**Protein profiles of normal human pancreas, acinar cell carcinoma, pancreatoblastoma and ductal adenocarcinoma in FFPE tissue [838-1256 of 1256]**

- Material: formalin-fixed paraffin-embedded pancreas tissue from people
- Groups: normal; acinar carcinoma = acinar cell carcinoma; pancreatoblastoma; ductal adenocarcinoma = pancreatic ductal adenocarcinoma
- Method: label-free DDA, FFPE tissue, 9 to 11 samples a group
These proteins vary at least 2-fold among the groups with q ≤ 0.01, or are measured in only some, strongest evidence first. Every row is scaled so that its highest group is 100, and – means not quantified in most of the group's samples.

| symbol | normal | acinar carcinoma | pancreatoblastoma | ductal adenocarcinoma |
| --- | --- | --- | --- | --- |
| DDAH1 | 100 | 30 | 31 | 33 |
| JUP | 39 | 50 | 63 | 100 |
| RPL36AL | 100 | – | 37 | 27 |
| TOP1 | 24 | 51 | 100 | 70 |
| ECHDC1 | 100 | 73 | 85 | 36 |
| TTC38 | 100 | 31 | 29 | 31 |
| NDUFS8 | 100 | 79 | 79 | 42 |
| PDCD10 | 43 | 83 | 68 | 100 |
| TUBG1/TUBG2 | 33 | 49 | 100 | 60 |
| EMC1 | 100 | 63 | 46 | 61 |
| COL1A2 | 21 | 48 | 27 | 100 |
| LARS1 | 100 | 76 | 58 | 45 |
| ARL8B | 61 | 56 | 35 | 100 |
| SKIC3 | 100 | 54 | 41 | – |
| VARS1 | 100 | 58 | 45 | 51 |
| STX7 | 36 | 81 | 100 | 73 |
| SLC39A14 | 100 | 36 | 31 | – |
| MYLK | 34 | 32 | 39 | 100 |
| TXNRD1 | 42 | 83 | 80 | 100 |
| TPP1 | 35 | 72 | 100 | 87 |
| WDR18 | 40 | 78 | 100 | 50 |
| CYP20A1 | 100 | 65 | 44 | 55 |
| CPNE1 | 40 | 74 | 87 | 100 |
| PMVK | 41 | 91 | 100 | 77 |
| HPX | 32 | 63 | 43 | 100 |
| VAC14 | 100 | 47 | 54 | 93 |
| LUC7L3 | 49 | 79 | 100 | 67 |
| C1R | – | 36 | 36 | 100 |
| EHD2 | 66 | 49 | 32 | 100 |
| GAR1 | 48 | 75 | 100 | 56 |
| NFKB2 | – | 37 | 38 | 100 |
| ETHE1 | 38 | 49 | 58 | 100 |
| NIPSNAP2 | 100 | 89 | 81 | 37 |
| AHSG | 31 | 42 | 54 | 100 |
| TUBB6 | 42 | 65 | 58 | 100 |
| SNX6 | 49 | 74 | 61 | 100 |
| RCN1 | 27 | 61 | 100 | 80 |
| COASY | 100 | 95 | 46 | 50 |
| EHD4 | 100 | 66 | 38 | 75 |
| SCYL1 | 100 | 42 | 38 | 53 |
| MAP4 | 48 | 69 | 66 | 100 |
| TM9SF3 | 100 | 60 | 42 | 74 |
| NIT1 | 100 | 73 | 48 | 45 |
| HNRNPU | 45 | 67 | 100 | 53 |
| UBA6 | 70 | 44 | 58 | 100 |
| ZMPSTE24 | 100 | 55 | 47 | 89 |
| H1-5 | 51 | 32 | 100 | 59 |
| TSPO | 30 | 49 | 37 | 100 |
| SH3GLB1 | 40 | 70 | 100 | 73 |
| MYG1 | 40 | 68 | 100 | 51 |
| CMBL | 100 | 62 | 30 | 73 |
| DNM2 | 51 | 54 | 48 | 100 |
| ARFGEF2 | 100 | 83 | 48 | 30 |
| TBC1D24 | 100 | 50 | 37 | – |
| PDIA5 | 100 | 64 | 31 | 41 |
| ALB | 42 | 36 | 57 | 100 |
| QDPR | 100 | 87 | 51 | 26 |
| NAXD | 100 | 66 | 62 | 31 |
| KYAT3 | 100 | 30 | 35 | 37 |
| HSPA9 | 56 | 100 | 43 | 42 |
| AGPS | 33 | 58 | 59 | 100 |
| RAB8A | 100 | 62 | 33 | 77 |
| RRAS | 45 | 37 | 39 | 100 |
| SQSTM1 | 37 | 65 | 34 | 100 |
| CKB | 27 | 100 | 59 | 34 |
| GCLC | 100 | 34 | 42 | 39 |
| OPLAH | 62 | 100 | 29 | 61 |
| ALDH1B1 | 100 | 59 | 32 | 94 |
| RBMX | 49 | 66 | 100 | 57 |
| RTN4 | 44 | 42 | 36 | 100 |
| HEXB | 42 | 85 | 100 | 77 |
| SLC3A2 | 35 | 63 | 100 | 83 |
| ACAD9 | 100 | 85 | 36 | 40 |
| SLC25A5 | 89 | 100 | 51 | 50 |
| TK2 | 54 | 30 | – | 100 |
| APOA1 | 39 | 59 | 35 | 100 |
| LGALS9 | – | 29 | 31 | 100 |
| DUT | 35 | 99 | 100 | 47 |
| GLS | 100 | 48 | 29 | 35 |
| QPRT | 30 | 44 | 100 | – |
| DHRS4 | 88 | 100 | 65 | 39 |
| RRAGC/RRAGD | 44 | 40 | 50 | 100 |
| KPNA4 | 41 | 57 | 74 | 100 |
| HEL-213 | 27 | 77 | 73 | 100 |
| NDUFA7 | 100 | 44 | 63 | 46 |
| PSMB6 | 100 | 76 | 93 | 46 |
| DHRS1 | 85 | 42 | – | 100 |
| EXOSC6 | – | 34 | 100 | – |
| B7Z8Y3 | 39 | 100 | 60 | 86 |
| COMP | – | 27 | 26 | 100 |
| MYDGF | 100 | 61 | 50 | 49 |
| BSG | 49 | 56 | 100 | 66 |
| PUF60 | 44 | 84 | 100 | 75 |
| HSD17B8 | 100 | 71 | 56 | 31 |
| RPL29 | 100 | 53 | – | 35 |
| SERPINB9 | – | 41 | 82 | 100 |
| P4HA2 | – | 31 | 52 | 100 |
| TMEM126A | 100 | 66 | 40 | 57 |
| RPL22L1 | 100 | 27 | 30 | – |
| EIF2B2 | 100 | 52 | 45 | 40 |
| PTPN11 | 46 | 77 | 100 | 87 |
| SUN2 | 42 | 41 | 55 | 100 |
| TFAM | 93 | 76 | 100 | 44 |
| PRRC1 | 100 | 75 | 45 | 54 |
| TRIM47 | – | 46 | 38 | 100 |
| NARS1 | 100 | 78 | 71 | 48 |
| CTBP2 | 40 | 54 | 100 | 90 |
| TMPO | 44 | 49 | 100 | 35 |
| NIBAN2 | 72 | 60 | 43 | 100 |
| ATP2B1 | 34 | 100 | 63 | 76 |
| GLB1 | 43 | 94 | 100 | 71 |
| P3H1 | – | 33 | 69 | 100 |
| BCKDK | 100 | 47 | 43 | 48 |
| CHTOP | 45 | 71 | 100 | 55 |
| TMEM263 | 79 | 100 | 94 | 44 |
| LMNA | 58 | 48 | 43 | 100 |
| TKT | 100 | 65 | 44 | 57 |
| MPDU1 | 100 | 39 | 48 | – |
| MYEF2 | 29 | 99 | 100 | – |
| PTGIS | – | 25 | 27 | 100 |
| C8G | – | 34 | 58 | 100 |
| SLC25A4 | 100 | 83 | 41 | 46 |
| GPHN | 100 | 40 | 61 | – |
| GATD3 | 100 | 60 | 49 | 49 |
| LACTB | – | 52 | 37 | 100 |
| ENY2 | 38 | 69 | 100 | 54 |
| C11orf54 | 100 | 33 | 35 | 35 |
| PTPN1 | 43 | 92 | 56 | 100 |
| PXN | 43 | 57 | 60 | 100 |
| EIF2B5 | 100 | 50 | 48 | 45 |
| SGPL1 | 31 | 86 | 100 | 38 |
| FLOT2 | 38 | 37 | 41 | 100 |
| STK24 | 47 | 60 | 69 | 100 |
| SMARCC2 | 39 | 48 | 100 | 43 |
| EXOSC2 | – | 49 | 100 | – |
| ECI1 | 100 | 69 | 45 | 42 |
| UGGT1 | 100 | 68 | 48 | 49 |
| EIF2AK2 | 35 | 90 | 76 | 100 |
| F13A1 | 26 | 28 | 64 | 100 |
| A1BG | 34 | 69 | 67 | 100 |
| LYPLAL1 | 57 | 100 | 48 | 37 |
| IFI35 | – | 60 | 40 | 100 |
| EIF2A | 100 | 65 | 68 | 48 |
| TBCB | 45 | 49 | 100 | 96 |
| SCAMP2 | 94 | 66 | 45 | 100 |
| MDK | – | 100 | 34 | – |
| FADD | – | 39 | 68 | 100 |
| CSTB | 43 | 64 | 64 | 100 |
| BASP1 | – | 38 | 52 | 100 |
| STX5 | 100 | 44 | – | 50 |
| RRAS2 | 100 | 43 | 71 | 86 |
| B2R7S0 | 100 | 31 | 55 | – |
| POLDIP3 | – | 46 | 100 | – |
| PLOD2 | – | 26 | 29 | 100 |
| NDUFV2 | 100 | 53 | 55 | 47 |
| TOMM70 | 49 | 100 | 40 | 53 |
| GSS | 40 | 75 | 100 | 97 |
| DDX46 | 49 | 87 | 100 | 84 |
| SERPINB6 | 77 | 100 | 66 | 39 |
| CSTF2T | – | 79 | 100 | 41 |
| FKBP9 | 34 | 68 | 100 | 81 |
| UBAP2L | 46 | 95 | 100 | 86 |
| PARK7 | 100 | 60 | 63 | 50 |
| LAD1 | 48 | 44 | 35 | 100 |
| EIF2B3 | 100 | 56 | 53 | 47 |
| ACBD3 | 81 | 100 | 43 | 63 |
| CACYBP | 36 | 93 | 100 | 66 |
| GSTM2 | 100 | 64 | 58 | 29 |
| MAN2B1 | – | 61 | 100 | 30 |
| MAP1S | 47 | 68 | 76 | 100 |
| ATP5MG | 76 | 88 | 100 | 46 |
| IPO9 | 39 | 60 | 100 | 69 |
| MPC2 | 100 | 62 | 50 | 50 |
| DLD | 100 | 45 | 42 | 47 |
| CZIB | 39 | 78 | 100 | 63 |
| SPR | 100 | 82 | 33 | 44 |
| HTRA1 | – | 33 | 57 | 100 |
| TES | 64 | 47 | 47 | 100 |
| LCMT1 | 100 | 39 | 58 | 93 |
| TAPBP | – | 50 | 37 | 100 |
| ND4 | 100 | 58 | 47 | 54 |
| TMED4 | 100 | 81 | 62 | 45 |
| BTF3L4 | 100 | 49 | 73 | 60 |
| GOLM1 | 34 | 48 | 31 | 100 |
| IGF2R | – | 46 | 100 | 35 |
| BCAM | 40 | 100 | 97 | 31 |
| OSTC | 100 | 38 | – | – |
| FUS | 47 | 95 | 100 | 58 |
| PTRH2 | 100 | 51 | 47 | 49 |
| PSAP | 47 | 91 | 100 | 86 |
| NDUFA12 | 100 | 55 | 65 | 49 |
| SDHA | 100 | 80 | 49 | 77 |
| EXOSC4 | – | 42 | 100 | – |
| METAP2 | 68 | 79 | 100 | 47 |
| LIMA1 | 46 | 42 | 47 | 100 |
| CYC1 | 100 | 77 | 47 | 67 |
| H2BC21/H2BC3/H2BC17/… | 57 | 63 | 100 | 47 |
| NDUFA6 | 100 | 44 | 75 | 66 |
| SDHB | 100 | 82 | 48 | 77 |
| PGD | 49 | 64 | 81 | 100 |
| NDUFC2/NDUFC2-KCTD14 | 100 | 47 | 50 | 40 |
| NAGA | 41 | 73 | 100 | 48 |
| BCKDHB | 100 | 46 | 42 | – |
| SORBS1 | – | 33 | – | 100 |
| GC | 42 | 47 | 57 | 100 |
| RECQL | 44 | 72 | 79 | 100 |
| CEMIP2 | – | 35 | 100 | – |
| LSM6 | 37 | 55 | 100 | 41 |
| IL4I1 | – | 36 | 76 | 100 |
| SMARCE1 | – | 39 | 100 | – |
| TP53I3 | 49 | 49 | 94 | 100 |
| CLEC3B | – | 37 | 46 | 100 |
| HADH | 100 | 62 | 45 | 49 |
| PFN2 | 48 | 100 | 87 | 42 |
| THY1 | 34 | 73 | 83 | 100 |
| RSU1 | 55 | 51 | 46 | 100 |
| SSRP1 | 37 | 52 | 100 | 62 |
| CHCHD2/CHCHD2P9 | 44 | 68 | 100 | 46 |
| ACOT13 | 88 | 100 | 97 | 39 |
| FERMT3 | – | 34 | 34 | 100 |
| SON | 44 | 94 | 100 | 61 |
| PAICS | 35 | 74 | 100 | 48 |
| MTPN | 46 | 56 | 100 | 84 |
| CRIP2 | 41 | 42 | 68 | 100 |
| COX4I1 | 100 | 61 | 47 | 59 |
| STMN1 | – | 36 | 100 | – |
| HSP90AB1 | 48 | 100 | 84 | 82 |
| PDIA3 | 100 | 60 | 53 | 49 |
| PRMT1 | 47 | 72 | 100 | 54 |
| SERPINC1 | 42 | 59 | 90 | 100 |
| KIF13B | 37 | 37 | 35 | 100 |
| B4DLN1 | 67 | 100 | 61 | 45 |
| LDHB | 94 | 100 | 81 | 36 |
| TMEM43 | 41 | 50 | 50 | 100 |
| AFM | – | 33 | 64 | 100 |
| GNS | – | 60 | 100 | 37 |
| SMC1A | 37 | 51 | 100 | 67 |
| TMEM41B | 100 | 33 | – | – |
| VDAC3 | 64 | 85 | 100 | 46 |
| RNPEP | 100 | 81 | 46 | 74 |
| FXR1 | 42 | 83 | 100 | 57 |
| PUS7 | – | 33 | 100 | – |
| HDHD2 | 100 | 36 | 47 | – |
| HSD17B4 | 53 | 100 | 44 | 58 |
| PDGFRB | – | 44 | 46 | 100 |
| MMUT | 100 | 54 | 50 | 48 |
| STAT5B | – | 51 | 43 | 100 |
| RPRD1B | 42 | 77 | 100 | 65 |
| DNAJB1 | 44 | 100 | 88 | 99 |
| H2BC1 | 41 | 55 | 100 | – |
| VPS33A | – | 49 | 57 | 100 |
| POGZ | – | 39 | 100 | – |
| UBE2L6 | – | 37 | 41 | 100 |
| GPD2 | 47 | 75 | 54 | 100 |
| ATXN10 | 40 | 53 | 100 | 46 |
| DDAH2 | 34 | 47 | 100 | 55 |
| YBX3 | 100 | 62 | 49 | 39 |
| EHHADH | – | 100 | 36 | 82 |
| COL5A1 | – | 35 | – | 100 |
| ACOT9 | 62 | 47 | 48 | 100 |
| RAVER1 | 43 | 100 | 85 | 73 |
| UBE2Z | 49 | 58 | 72 | 100 |
| TAP1 | – | 37 | – | 100 |
| LRBA | 85 | 73 | 100 | 43 |
| MIF | 41 | 100 | 87 | 74 |
| DKFZp686A01208 | 100 | 51 | 42 | 70 |
| HIKESHI | 53 | – | 38 | 100 |
| MAP4K4 | – | 47 | 100 | 76 |
| KPNA3 | – | 46 | 100 | 69 |
| COL3A1 | – | 18 | 40 | 100 |
| LIMS1 | 43 | 42 | 52 | 100 |
| PYCR2 | 75 | 100 | 44 | 50 |
| AP1M2 | 100 | 40 | 55 | 61 |
| PRXL2A | 100 | 47 | 48 | 43 |
| APOOL | 100 | 54 | 47 | – |
| TM9SF4 | 100 | 99 | 42 | 77 |
| NDUFB4 | 100 | 58 | 65 | 49 |
| ENO2 | – | 50 | 42 | 100 |
| TOM1 | 43 | 76 | 56 | 100 |
| KRT8 | 100 | 41 | 48 | 85 |
| SARG | – | – | 50 | 100 |
| CA4 | 35 | 9 | 100 | – |
| IPO4 | 60 | 100 | 99 | 42 |
| CAMK2D | 46 | 58 | 100 | 75 |
| CLTB | 58 | 53 | 48 | 100 |
| AARSD1 | 100 | 41 | – | – |
| NHLRC2 | 100 | 49 | 71 | 41 |
| RDX | 100 | 40 | 48 | 47 |
| NDUFS7 | 63 | 97 | 100 | 48 |
| COX7A2 | 100 | 65 | – | 45 |
| EIF2S2 | 100 | 63 | 49 | 55 |
| S100A13 | 85 | 40 | 100 | 100 |
| XPOT | 60 | 100 | 89 | 50 |
| SNX18 | 56 | 49 | 62 | 100 |
| M6PR | 41 | 89 | 100 | 77 |
| SUPT16H | 41 | 71 | 100 | 57 |
| ARHGEF1 | 43 | 56 | 77 | 100 |
| FAM98C | 100 | 44 | – | – |
| CASP3 | – | 46 | 98 | 100 |
| POTEKP | – | 29 | 52 | 100 |
| ASL | 79 | 84 | 50 | 100 |
| FH | 100 | 89 | 45 | 47 |
| NDUFB10 | 100 | 85 | 49 | 55 |
| GALNS | – | 49 | 93 | 100 |
| HEL-214 | 42 | 78 | 79 | 100 |
| EARS2 | 100 | 45 | 67 | – |
| IVD | 100 | 84 | 47 | 48 |
| NOL3 | – | 40 | 50 | 100 |
| ALDH7A1 | 100 | 67 | 85 | 46 |
| PAIP1 | 49 | 94 | 100 | 81 |
| GRWD1 | – | 57 | 100 | 46 |
| RPRD1A | – | 43 | 100 | – |
| ABHD14B | 100 | 46 | 41 | 43 |
| AQR | – | 60 | 100 | 40 |
| SH3BGRL3 | 57 | 57 | 47 | 100 |
| PMPCB | 47 | 100 | 87 | 52 |
| TRIP10 | – | 41 | 78 | 100 |
| PPA2 | 100 | 51 | 46 | 48 |
| ADPGK | 46 | 79 | 80 | 100 |
| PTER | 100 | 63 | 46 | 45 |
| HSPA6/HSPA7 | 100 | 66 | 41 | 70 |
| SFXN1 | 49 | 100 | 56 | 74 |
| HYI | 100 | 41 | – | – |
| LSM7 | 46 | 67 | 100 | – |
| ARL3 | 49 | 66 | 100 | 75 |
| VPS26C | 86 | 50 | 65 | 100 |
| VDAC1 | 44 | 100 | 63 | 80 |
| CISD2 | 100 | 50 | 83 | 54 |
| TMED5 | 100 | 64 | 46 | 47 |
| SDR39U1 | 100 | 72 | 77 | 49 |
| PTMA | 43 | 68 | 100 | 89 |
| PDS5B | 73 | 40 | 100 | 95 |
| JPT1 | – | 42 | 73 | 100 |
| HSPA13 | 100 | 63 | 41 | – |
| SLC25A24 | 42 | 48 | 68 | 100 |
| GFM1 | 93 | 100 | 49 | 79 |
| ITIH3 | – | 34 | – | 100 |
| ME2 | 48 | 100 | 79 | 76 |
| LNPEP | 67 | 50 | 89 | 100 |
| CHMP2A | 84 | 48 | 58 | 100 |
| PARP1 | 98 | 96 | 100 | 45 |
| LAMTOR3 | 49 | 47 | 62 | 100 |
| RAB27A | 100 | 45 | 44 | 73 |
| TIMM9 | 90 | 100 | 65 | 49 |
| ENAH | 44 | 82 | 86 | 100 |
| SERPIND1 | 42 | 49 | 99 | 100 |
| FMOD | – | 36 | 44 | 100 |
| TUBGCP6 | 43 | 100 | 44 | 82 |
| COPG2 | 43 | 44 | 100 | 66 |
| GORASP2 | 94 | 100 | 50 | 62 |
| PLOD3 | – | 46 | 54 | 100 |
| SPARC | – | 46 | 61 | 100 |
| ABCD3 | 46 | 100 | 57 | 87 |
| GOLGA3 | 91 | 100 | 43 | 92 |
| EMG1 | – | 49 | 100 | – |
| HDHD3 | 92 | 100 | 43 | 49 |
| EXOSC3 | – | 49 | 100 | – |
| RBBP7 | 45 | 94 | 100 | 79 |
| ISOC1 | 100 | 92 | 59 | 45 |
| RAB3GAP2 | 49 | 77 | 75 | 100 |
| PGAM5 | 47 | 85 | 100 | 57 |
| TBXAS1 | – | 44 | 68 | 100 |
| DAG1 | 100 | 85 | 82 | 44 |
| YLPM1 | – | 44 | 100 | – |
| STAT2 | – | 52 | 44 | 100 |
| BPNT2 | 100 | 66 | 48 | 56 |
| TCIRG1 | – | 45 | 61 | 100 |
| SCARB2 | 48 | 72 | 100 | 58 |
| HYPK | – | 49 | 100 | – |
| APOD | – | 46 | – | 100 |
| ISYNA1 | 98 | 71 | 100 | 45 |
| ZFR | 50 | 73 | 100 | 67 |
| ISOC2 | 92 | 100 | 65 | 46 |
| P4HA1 | – | 46 | 79 | 100 |
| MARCKS | 100 | 49 | 82 | 91 |
| CD81 | 100 | 85 | 49 | 72 |
| GTPBP1 | 83 | 45 | 100 | 91 |
| POLR2C | – | 63 | 100 | 50 |
| CRYZ | 100 | 65 | 66 | 50 |
| VIM | 48 | 52 | 75 | 100 |
| GALNT7 | – | 100 | 33 | – |
| CDK1 | – | 47 | 69 | 100 |
| MAN2A1 | 100 | 68 | 48 | 47 |
| CNOT1 | 48 | 62 | 100 | 68 |
| CDKN2AIP | – | 49 | 100 | – |
| CUZD1 | 100 | 42 | – | – |
| SFXN2 | 100 | 49 | – | – |
| TATDN1 | 100 | 50 | 61 | 68 |
| GYS1 | 50 | 67 | 85 | 100 |
| LTBP1 | – | 33 | 32 | 100 |
| CD74 | – | 90 | 49 | 100 |
| LSM3 | – | 56 | 100 | – |
| LGALS2 | 100 | – | 57 | – |
| LGMN | – | 49 | 58 | 100 |
| RNASE2 | – | – | 36 | 100 |
| REG3G | – | 56 | 100 | – |
| C1QA | – | 65 | 100 | 70 |
| IGK@ | – | 100 | 70 | – |
| DKFZp686M08189 | – | 83 | – | 100 |
| CPOX | – | 90 | 94 | 100 |
| IGFBP2 | 100 | 96 | – | – |
| TPST2 | 100 | – | – | – |
| CROCC | 100 | – | – | – |
| CYP2S1 | – | – | – | 100 |
| HMGA2 | – | – | 100 | – |
| EPS8L1 | – | – | – | 100 |
| HMGCS2 | 100 | – | – | – |
| KLK1 | 100 | – | – | – |
| PIGR | – | – | – | 100 |
| CTRL | 100 | – | – | – |
| ISLR | – | – | – | 100 |
| SH3KBP1 | – | – | – | 100 |
| GPRC5A | – | – | – | 100 |
| S100P | – | – | – | 100 |
| AMY2B | 100 | – | – | – |
| SERPINB5 | – | – | – | 100 |
| OAS2 | – | – | – | 100 |
| CEACAM6 | – | – | – | 100 |
| CTRB1 | 100 | – | – | – |